## Metabolite levels in mouse heart ventricles by genotype and time of day: wild type versus cardiomyocyte-specific Rev-erb alpha/beta knockout at ZT6 and ZT18

Rev-erb alpha and beta are nuclear receptors that form part of the core circadian clock and repress transcription of metabolic genes in a time-of-day manner. Heart ventricles were collected from 10-week-old male wild-type mice and from mice lacking both Rev-erbs specifically in cardiomyocytes. Collections were made at ZT6, in the middle of the light phase when mice rest and mostly fast, and at ZT18, in the middle of the dark phase when they are active and feed. A targeted panel covered glycolytic and TCA intermediates, amino acids, acylcarnitines, nucleotides and polyamines.

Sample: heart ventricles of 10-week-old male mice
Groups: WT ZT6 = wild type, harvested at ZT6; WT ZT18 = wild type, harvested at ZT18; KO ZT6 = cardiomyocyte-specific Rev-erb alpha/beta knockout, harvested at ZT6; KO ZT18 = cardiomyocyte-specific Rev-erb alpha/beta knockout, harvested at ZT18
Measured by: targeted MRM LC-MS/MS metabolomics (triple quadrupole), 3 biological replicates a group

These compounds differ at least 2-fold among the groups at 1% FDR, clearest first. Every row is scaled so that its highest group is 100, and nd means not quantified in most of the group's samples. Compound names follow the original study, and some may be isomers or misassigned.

CAR 16:0: WT ZT6 = 100, WT ZT18 = 3, KO ZT6 = 31, KO ZT18 = 2; Spermidine: WT ZT6 = 12, WT ZT18 = 31, KO ZT6 = 8, KO ZT18 = 100; ADP: WT ZT6 = 8, WT ZT18 = 100, KO ZT6 = 26, KO ZT18 = 76; Aspartic acid: WT ZT6 = 68, WT ZT18 = 19, KO ZT6 = 100, KO ZT18 = 81; Adenine: WT ZT6 = 50, WT ZT18 = 15, KO ZT6 = 100, KO ZT18 = 22; CAR 3:0: WT ZT6 = 100, WT ZT18 = 85, KO ZT6 = 42, KO ZT18 = 35; Proline: WT ZT6 = 37, WT ZT18 = 69, KO ZT6 = 48, KO ZT18 = 100; CAR 2:0: WT ZT6 = 90, WT ZT18 = 100, KO ZT6 = 33, KO ZT18 = 48; Spermine: WT ZT6 = 89, WT ZT18 = 73, KO ZT6 = 100, KO ZT18 = 27; Methionine: WT ZT6 = 44, WT ZT18 = 80, KO ZT6 = 43, KO ZT18 = 100; Glycerol 3-phosphate: WT ZT6 = 72, WT ZT18 = 100, KO ZT6 = 37, KO ZT18 = 63; CAR 8:0: WT ZT6 = 100, WT ZT18 = 33, KO ZT6 = 29, KO ZT18 = 31; cis-Aconitic acid: WT ZT6 = 75, WT ZT18 = 100, KO ZT6 = 32, KO ZT18 = 52; Guanine: WT ZT6 = 48, WT ZT18 = 41, KO ZT6 = 100, KO ZT18 = 72; Guanosine: WT ZT6 = 54, WT ZT18 = 43, KO ZT6 = 100, KO ZT18 = 76; Putrescine: WT ZT6 = 51, WT ZT18 = 45, KO ZT6 = 100, KO ZT18 = 67.

Palmitoylcarnitine (CAR 16:0) is highest in wild-type hearts at ZT6 and much lower at ZT18 in both genotypes. In knockout hearts at ZT6 it reaches only about a third of the wild-type level, which fits the light-phase fatty acid oxidation defect the knockout is reported to cause. The short-chain CAR 3:0 and the medium-chain CAR 8:0 also peak in wild-type hearts at ZT6, while spermidine peaks in knockout hearts at ZT18; the ventricle also contains non-myocyte cells in which Rev-erb is intact.